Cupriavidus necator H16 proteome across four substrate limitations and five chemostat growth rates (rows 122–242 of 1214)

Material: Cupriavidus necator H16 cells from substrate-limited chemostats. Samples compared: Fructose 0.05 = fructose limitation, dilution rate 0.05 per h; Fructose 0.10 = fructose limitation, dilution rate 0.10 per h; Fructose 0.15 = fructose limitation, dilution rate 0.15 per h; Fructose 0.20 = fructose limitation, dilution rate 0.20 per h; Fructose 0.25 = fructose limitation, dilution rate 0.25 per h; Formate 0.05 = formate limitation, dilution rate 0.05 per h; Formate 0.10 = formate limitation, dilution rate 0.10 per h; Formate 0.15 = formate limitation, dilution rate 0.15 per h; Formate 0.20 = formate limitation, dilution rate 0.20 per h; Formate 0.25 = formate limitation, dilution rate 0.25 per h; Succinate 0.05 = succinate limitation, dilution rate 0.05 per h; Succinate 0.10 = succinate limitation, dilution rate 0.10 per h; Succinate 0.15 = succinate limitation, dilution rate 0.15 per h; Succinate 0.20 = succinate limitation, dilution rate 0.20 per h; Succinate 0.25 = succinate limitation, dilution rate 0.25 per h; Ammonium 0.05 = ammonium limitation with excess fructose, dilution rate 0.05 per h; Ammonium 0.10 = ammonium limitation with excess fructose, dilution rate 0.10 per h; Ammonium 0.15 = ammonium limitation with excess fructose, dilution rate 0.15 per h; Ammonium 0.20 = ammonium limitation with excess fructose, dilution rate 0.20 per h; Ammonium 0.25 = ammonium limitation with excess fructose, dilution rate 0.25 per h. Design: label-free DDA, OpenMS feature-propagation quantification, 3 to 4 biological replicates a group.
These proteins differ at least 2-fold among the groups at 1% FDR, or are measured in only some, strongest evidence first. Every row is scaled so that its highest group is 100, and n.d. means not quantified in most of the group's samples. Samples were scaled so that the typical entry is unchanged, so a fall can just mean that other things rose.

gene	protein id	description	Fructose 0.05	Fructose 0.10	Fructose 0.15	Fructose 0.20	Fructose 0.25	Formate 0.05	Formate 0.10	Formate 0.15	Formate 0.20	Formate 0.25	Succinate 0.05	Succinate 0.10	Succinate 0.15	Succinate 0.20	Succinate 0.25	Ammonium 0.05	Ammonium 0.10	Ammonium 0.15	Ammonium 0.20	Ammonium 0.25
hss	Q0KFM6	Homospermidine synthase	2	n.d.	2	8	14	86	42	79	77	100	60	78	72	91	60	11	4	4	12	18
thiO	Q0KF33	D-amino-acid oxidase	15	14	20	43	28	25	25	37	37	39	23	35	39	34	100	9	14	13	15	14
acrB5	Q0K7R9	Cation/multidrug efflux pump	31	37	21	8	11	100	31	55	39	39	59	44	48	42	1	6	6	11	17	9
frcA	Q0K139	ABC-type transporter, ATPase component: CUT2 family, fructose specific	60	56	82	97	100	11	16	17	21	12	14	26	14	12	23	40	51	52	50	57
H16_A2927	Q0K7L8	TRAP-type transporter, large permease component	4	6	4	11	6	30	25	19	34	40	23	17	17	14	26	34	100	53	65	70
cynS	Q0K572	Cyanate hydratase	11	10	15	29	32	6	5	9	10	7	5	6	9	14	14	100	61	29	32	21
ahcY	Q0KF25	Adenosylhomocysteinase	13	19	23	31	36	13	19	19	21	24	13	25	28	47	100	18	19	21	18	23
H16_B1920	Q0JZX2	Hydrolase	88	38	17	13	14	100	38	24	26	21	100	40	28	24	18	29	19	16	9	13
PHG311	Q7WX31	PRTRC system protein E	5	2	3	12	9	4	5	5	2	7	4	9	4	5	8	7	11	53	100	76
ubiT	Q0JYR4	Ubiquinone biosynthesis accessory factor UbiT	2	2	2	35	11	1	5	1	11	9	3	1	2	10	100	5	11	14	21	25
H16_A0061	Q0KFK8	TetR/AcrR family transcriptional regulator	18	37	22	37	10	100	62	14	9	8	54	48	49	45	5	5	8	7	5	5
czcB2	Q0K035	Cobalt-zinc-cadmium resistance efflux pump	100	59	47	45	45	74	87	66	44	38	68	70	56	55	50	7	9	13	5	8
H16_A3055	Q0K791	Glyoxalase	100	33	21	19	20	33	22	7	5	3	69	21	14	8	9	38	24	10	17	6
PHG358	Q7WWY4	Bacterial virulence protein VirB8 domain-containing protein	9	9	13	10	14	10	10	9	9	11	13	6	12	10	8	14	20	45	100	55
H16_A1067	Q0KCR3	Acyl-CoA dehydrogenase	8	8	11	19	22	6	7	8	11	8	14	27	32	40	38	100	58	48	35	38
xdhA1	Q0KCW2	Xanthine dehydrogenase small subunit	11	7	7	12	11	16	9	14	17	16	11	11	7	9	12	100	47	42	22	28
rfbC	Q0K7N9	dTDP-4-dehydrorhamnose 3,5-epimerase	100	11	10	6	4	9	6	4	3	4	22	8	4	3	2	13	6	6	5	5
caa	Q0JYI9	carbonic anhydrase	100	31	31	13	16	18	14	9	5	4	19	14	10	6	3	27	25	26	17	19
H16_B1627	Q0K0R2	GNAT family N-acetyltransferase	100	86	94	9	34	48	52	45	31	53	70	75	68	59	58	15	12	7	8	5
H16_A0976	Q0KD02	Transcriptional regulator	50	100	53	29	30	11	3	6	3	4	35	36	43	56	17	31	19	20	34	31
coxM1	Q0KEI4	Carbon monoxide dehydrogenase homolog, medium chain	100	31	30	15	10	33	20	12	10	10	33	19	18	13	5	35	22	17	11	17
H16_B1965	Q0JZS7	peptidoglycan glycosyltransferase	1	3	3	1	8	6	15	22	6	100	n.d.	n.d.	n.d.	2	3	22	34	16	24	6
H16_B2439	Q0JYF3	Probable extra-cytoplasmic solute receptor	100	51	32	33	21	46	33	14	16	15	31	29	20	13	10	16	25	20	19	18
H16_A0307	Q0KEW3	Thioredoxin	23	17	31	100	45	7	19	2	9	5	16	19	22	8	1	22	44	40	57	14
adh	Q0KDL6	Alcohol dehydrogenase	8	6	19	100	45	7	8	16	46	50	7	6	5	18	63	9	8	6	13	9
H16_A3718	Q0K5E7	Probable extra-cytoplasmic solute receptor,putative component of transport system, tripartite tricarboxylate transport (TTT) family	62	90	100	73	68	40	18	13	14	15	87	69	50	30	11	48	30	76	76	45
H16_A1592	Q0KB97	Hypothetical membrane spanning protein	100	45	32	21	22	44	27	21	18	17	56	34	25	19	12	29	24	18	16	14
H16_B1148	Q0K235	Acyl-CoA synthetase	12	14	12	30	100	8	10	14	14	14	6	10	13	10	17	12	9	9	18	19
H16_B1209	Q0K1X5	D-aminoacylase	61	60	71	89	80	23	18	18	21	19	27	17	13	18	18	42	49	53	100	81
rpsN	Q0K632	Small ribosomal subunit protein uS14	62	7	46	54	11	6	8	12	40	27	3	6	3	2	5	76	100	95	64	71
H16_B2314	Q0JYS8	Uncharacterized protein	10	11	33	11	100	2	4	2	3	1	2	4	2	2	2	4	5	10	10	5
ureF	Q0KCP4	Urease accessory protein UreF	16	9	8	19	12	2	9	7	5	2	5	6	5	3	2	54	80	100	63	33
H16_B0951	Q0K2N2	Hemin receptor	11	16	14	12	15	39	36	36	37	38	6	8	8	10	20	100	66	39	26	26
H16_A1103	Q0KCM7	Glutathione S-transferase	65	81	74	60	50	100	73	69	51	54	87	88	88	85	21	18	16	24	32	33
mhpF	Q0K3S6	Acetaldehyde dehydrogenase 1	5	<1	1	6	13	43	35	100	87	98	13	20	30	11	6	12	13	22	5	4
fliS	Q0JYM9	Flagellar secretion chaperone FliS	5	28	33	13	32	5	6	4	7	2	12	21	38	100	88	7	21	16	35	21
phaP2	Q7WXD2	Phasin	16	12	25	100	58	5	9	10	27	22	9	8	8	27	51	13	9	11	18	13
H16_A1177	Q0KCF3	SIS domain-containing protein	46	43	65	66	100	30	26	27	25	25	21	17	20	20	15	33	44	43	95	71
H16_B2419	Q0JYH3	Type VI secretion system protein	100	43	19	33	43	13	10	7	4	3	21	15	9	5	7	39	47	41	49	21
H16_A3729	Q0K5D6	Acriflavin resistance protein A	10	4	24	28	42	5	9	6	12	7	2	16	10	10	10	50	66	73	100	66
bkdA2	Q0JZ08	2-Oxoisovalerate dehydrogenase E1 component,beta subunit	27	26	12	8	7	100	19	6	2	2	55	21	13	2	2	29	11	5	4	6
H16_A1198	Q0KCD2	Predicted hydrolase or acyltransferase (Alpha/beta hydrolase superfamily)	3	11	18	21	7	60	76	94	80	76	26	28	48	75	100	8	19	12	31	20
H16_A1883	Q0KAI7	Probable extra-cytoplasmic solute receptor	100	69	42	19	18	54	43	27	22	27	79	55	44	32	15	77	41	25	20	21
cbbYP	Q04541	Protein CbbY, plasmid	9	7	9	28	33	63	100	64	81	70	40	36	26	21	5	88	76	75	34	32
rvt	Q0KD94	Reverse transcriptase like protein	3	10	5	8	10	44	60	94	32	100	19	18	13	13	7	30	19	13	16	10
H16_A2861	Q0K7T3	Glutathione S-transferase	29	8	13	8	12	24	16	9	13	20	18	13	7	8	8	100	60	37	28	28
trbJ	Q7WWX9	Conjugal transfer protein TrbJ	3	8	5	5	12	4	12	8	5	6	4	6	8	9	7	5	11	36	100	39
H16_A0935	Q0KD40	ABC-type transporter, periplasmic component	27	20	17	14	15	18	19	15	18	18	18	20	17	11	11	65	100	62	43	38
H16_B2076	Q0JZG6	DUF3300 domain-containing protein	100	37	27	18	22	74	23	9	12	7	69	32	12	11	2	53	33	25	22	33
frcC	Q0K138	ABC-type transporter, permease component: CUT2 family, fructose specific	27	21	48	64	21	5	9	8	23	13	3	7	7	9	14	66	100	73	85	62
H16_A3298	Q0K6J9	ABC transporter substrate-binding protein	47	45	45	27	19	93	48	26	20	20	72	48	61	62	15	100	50	37	27	31
H16_A0289	Q0KEY1	ABC transporter permease	100	36	34	41	41	41	27	13	15	14	28	22	19	14	6	12	15	12	18	17
frc	Q0K0H8	Formyl-CoA:oxalate CoA-transferase	3	9	7	9	8	9	13	19	7	8	17	19	13	25	37	100	63	41	17	13
cysP	Q0K9H7	Sulfate-binding protein	44	62	53	87	54	15	12	18	17	26	21	28	27	45	44	100	62	72	79	59
nasE	Q0K354	Nitrite reductase small subunit NirD	10	10	11	10	5	4	6	4	20	3	12	3	3	4	5	100	59	36	42	31
H16_A0560	Q0KE62	Zinc-finger domain-containing protein	10	21	17	14	15	68	71	70	83	57	55	80	100	71	84	39	35	21	8	18
H16_B1934	Q0JZV8	Phasin family protein	100	23	23	17	14	81	32	19	18	13	52	26	18	12	8	41	18	17	18	17
H16_B1615	Q0K0S4	VWA domain-containing protein	<1	n.d.	2	n.d.	6	6	4	11	16	70	3	2	91	100	4	n.d.	n.d.	6	3	4
pdhB	Q59098	Dihydrolipoyllysine-residue acetyltransferase component of pyruvate dehydrogenase complex	26	28	32	32	31	41	39	49	67	56	40	44	52	57	100	31	31	30	18	17
H16_B1807	Q0K085	ABC-type transporter, periplasmic component: PAAT family	77	80	69	63	66	11	14	23	19	34	15	12	20	10	7	41	58	55	100	74
H16_B0274	Q0K4J9	DUF1697 domain-containing protein	41	23	32	32	42	7	6	7	7	2	49	45	66	13	18	83	100	42	32	28
cbbZP	P40853	Phosphoglycolate phosphatase, plasmid	9	14	10	31	37	45	45	72	83	100	30	32	41	26	8	34	40	50	18	22
H16_B1951	Q0JZU1	2-aminoethylphosphonate ABC transporter ATP-binding protein	10	9	8	20	12	6	3	7	7	9	4	9	7	8	3	100	40	39	14	41
H16_A2498	Q0K8T5	ABC-type sugar transporter, periplasmic component	100	55	49	22	22	25	24	13	14	18	31	19	15	11	11	18	17	17	21	17
phaB3	Q0K9Q3	Acetoacetyl-CoA reductase	14	12	33	61	75	17	22	18	19	19	24	63	75	100	36	28	37	71	66	70
ntrC	Q0K993	DNA-binding transcriptional regulator NtrC	17	15	15	17	20	18	12	12	9	13	13	10	10	9	15	100	68	45	51	46
H16_B1729	Q0K0G2	Alpha/beta hydrolase	n.d.	<1	1	n.d.	2	n.d.	n.d.	n.d.	1	<1	2	4	<1	1	3	100	n.d.	<1	3	3
H16_A0771	Q0KDK3	ABC-type transporter, periplasmic component: PAAT family	100	42	29	34	26	33	21	20	20	23	52	32	28	17	10	63	42	43	31	28
H16_B2039	Q0JZK3	ABC transporter ATP-binding protein	54	51	88	100	36	12	9	8	8	4	23	16	19	38	67	19	9	12	24	27
PHG125	Q7WXJ9	ATP-grasp domain-containing protein	8	41	35	43	28	12	41	42	22	26	18	58	69	100	60	11	8	9	8	10
H16_A1427	Q0KBQ9	Response regulator	26	25	32	42	37	4	16	2	5	5	18	27	15	17	14	47	29	35	100	65
iclB	Q0K9J7	Isocitrate lyase	13	7	6	17	14	9	23	14	13	16	30	84	100	49	42	12	9	10	12	9
PHG228	Q7WXA8	Universal stress protein	13	12	28	90	87	15	22	32	59	100	25	23	20	54	82	58	9	20	22	23
H16_B0088	Q0K530	Probable extra-cytoplasmic solute receptor	100	32	14	12	10	30	9	7	6	3	37	8	10	5	7	23	7	10	7	10
hoxY	P22319	NAD-reducing hydrogenase HoxS subunit delta	100	17	24	10	9	11	11	6	9	5	13	10	7	4	2	13	10	15	11	10
H16_B0165	Q0K4V8	MoxR family ATPase	100	78	56	70	67	2	12	8	13	17	2	5	10	7	5	44	51	31	17	42
bfr2	Q0KEU2	Bacterioferritin	12	8	8	7	9	13	10	9	7	15	11	10	8	7	9	100	35	17	19	13
H16_A1914	Q0KAF6	Hypothetical membrane associated protein	7	45	18	18	28	100	78	74	57	76	73	42	41	49	47	17	6	12	8	2
H16_B2251	Q0JYZ1	Uncharacterized protein	16	13	38	61	66	3	3	4	8	4	5	12	13	20	100	6	7	8	28	27
PHG365	Q7WWX7	Type VI secretion protein	3	5	6	5	9	5	6	8	12	11	3	2	6	6	6	8	22	74	100	65
H16_B1645	Q0K0P4	VOC family protein	100	34	19	17	14	83	35	23	18	19	56	35	27	19	7	44	36	20	23	19
cheW3	Q0K4P2	Chemotaxis protein CheW	21	38	33	17	43	10	9	9	13	12	30	34	61	100	65	11	22	24	22	24
trbB	Q7WWY3	CpaF family protein	15	9	10	12	22	3	7	6	9	7	5	8	10	16	13	18	25	26	100	39
H16_A2691	Q0K8A1	DUF4399 domain-containing protein	100	9	9	4	12	8	3	1	2	<1	12	5	2	<1	1	10	7	8	4	3
H16_B2239	Q0JZ03	Peroxiredoxin	100	22	14	9	14	27	15	11	9	11	34	17	13	9	7	39	25	16	19	17
H16_B0899	Q0K2T3	Transporter of the major facilitator superfamily(MFS)	36	32	5	21	6	81	73	64	60	63	42	38	23	13	3	92	94	100	56	20
H16_A0144	Q0KFC5	Probable extra-cytoplasmic solute receptor	58	55	38	39	31	94	88	79	70	69	100	71	66	34	11	71	83	69	44	42
czrR	Q0K9Q7	Response regulator	100	35	46	98	60	35	38	34	40	34	41	27	40	35	25	8	9	5	6	4
ttcA	Q0KF09	tRNA-cytidine(32) 2-sulfurtransferase	2	7	3	8	11	3	4	9	10	11	41	52	68	100	24	5	3	39	7	30
H16_B1969	Q0JZS3	Uncharacterized protein	100	30	20	16	18	82	34	15	7	8	99	34	23	20	13	63	31	14	8	15
H16_A2666	Q0K8C5	ABC transporter ATP-binding protein	25	9	19	19	20	52	34	52	78	43	63	25	34	87	100	33	13	6	7	4
H16_B2075	Q0JZG7	DUF2950 domain-containing protein	87	43	30	32	11	76	44	28	28	30	100	55	36	40	43	43	35	27	19	25
H16_B1642	Q0K0P7	Bifunctional UDP-4-keto-pentose/UDP-xylose synthase	34	45	48	32	57	17	19	21	29	24	17	18	21	22	28	35	43	62	94	100
H16_B0324	Q0K4F0	Fumarylacetoacetate hydrolase	15	18	17	12	13	15	28	5	30	36	9	7	13	18	46	78	100	73	60	71
H16_B1660	Q0K0M9	Acyl carrier protein	9	16	7	16	4	36	26	43	17	29	73	77	100	83	56	6	8	3	11	11
H16_A1818	Q0KAP9	Phosphate regulon transcriptional regulatory protein PhoB	1	7	5	12	21	64	67	41	51	38	25	21	25	100	17	34	73	15	43	45
H16_B0856	Q0K2X6	Uncharacterized protein	44	39	43	44	56	62	56	77	51	44	100	62	59	83	69	16	51	10	4	5
H16_A1928	Q0KAE2	Extra-cytoplasmic solute receptor	31	31	34	39	32	26	40	47	35	28	50	68	81	78	100	39	34	22	<1	16
glyA	Q0K7W0	Serine hydroxymethyltransferase	24	27	35	65	83	26	34	47	40	41	19	29	39	61	100	20	32	50	65	68
H16_A0407	Q0KEL4	Hypothetical membrane associated protein	100	7	13	6	8	7	7	5	7	7	8	5	2	2	1	22	15	12	14	4
copA	Q0JZ57	Copper resistance protein A, multi-copper oxidase	22	42	51	48	41	24	18	72	91	81	49	38	49	59	50	29	54	65	89	100
cheA1	Q0K4N4	Chemotaxis protein CheA	8	17	15	13	37	7	7	9	8	9	13	17	36	59	100	4	29	30	23	22
coxE2	Q0KCL4	Protein containing von Willebrand factor type A(VWA) domain	7	18	16	27	18	6	15	35	26	28	15	29	40	59	100	16	10	12	4	10
H16_B2502	Q0JY90	ABC-type transporter, periplasmic component	46	73	80	61	46	18	60	59	64	52	78	100	88	99	48	11	15	26	23	25
H16_A1534	Q0KBF5	Ribulose-5-phosphate 4-epimerase or aldolase	78	47	52	54	59	68	88	32	33	28	36	39	34	32	4	64	45	70	100	45
gltR1	Q0KEX3	Response regulator of C4-dicarboxylate transportsystem	22	19	22	20	16	28	24	31	21	30	73	100	89	77	45	24	29	16	23	14
H16_B1692	Q0K0J7	Aminotransferase class III-fold pyridoxal phosphate-dependent enzyme	10	50	38	12	14	9	44	49	26	15	59	100	55	23	9	6	5	4	15	14
nrdG	Q7WX99	Activase of anaerobic class III ribonucleotide reductase	3	3	3	13	14	n.d.	n.d.	4	5	n.d.	2	1	2	3	100	n.d.	5	n.d.	3	3
H16_A0936	Q0KD39	ABC transporter permease	2	2	7	11	25	7	10	6	15	12	4	9	5	14	32	16	55	59	100	80
cbxXC	P40118	Protein CbxX, chromosomal	14	10	16	25	34	41	70	80	100	81	27	21	20	14	10	85	65	55	23	36
H16_B0210	Q0K4R3	Histidine phosphatase family protein	100	29	29	45	19	19	15	7	10	4	38	32	18	27	47	43	35	11	10	13
fdhA2	Q0K165	FdhF/YdeP family oxidoreductase	5	7	13	12	19	24	25	100	57	53	8	12	10	11	18	20	19	24	30	31
H16_A0106	Q0KFG3	Lactoylglutathione lyase or related lyase	100	41	33	19	12	100	55	30	21	16	75	50	34	25	6	57	48	25	11	12
PHG151	Q7WXI3	DUF2813 domain-containing protein	100	66	62	61	43	12	9	15	16	20	8	12	18	22	34	46	15	37	71	43
rhlE3	Q0K893	ATP-dependent RNA helicase	11	12	14	44	62	15	27	37	29	39	12	16	19	28	100	18	22	22	52	49
cadA	Q0K0P5	P-type Zn(2+) transporter	6	6	10	3	12	51	44	51	100	94	37	27	13	9	4	26	39	44	15	16
H16_B1681	Q0K0K8	N-acetyltransferase	17	76	84	31	22	20	62	50	31	29	43	100	54	55	44	13	14	12	18	13
H16_A1290	Q0KC41	propanoyl-CoA C-acyltransferase	9	12	4	4	5	26	41	55	28	51	29	27	26	29	21	100	52	41	7	10
H16_A1470	Q0KBL6	ABC transporter ATP-binding protein	6	9	7	29	29	77	76	89	62	62	76	75	64	100	82	35	21	17	11	12
H16_A2157	Q0K9R7	DUF5666 domain-containing protein	100	19	18	15	14	59	20	9	8	8	33	23	14	10	10	33	19	15	18	13
H16_A0431	Q0KEJ0	Putative pterin-4-alpha-carbinolamine dehydratase	80	34	25	16	18	100	38	38	16	10	70	59	29	37	4	59	20	16	17	10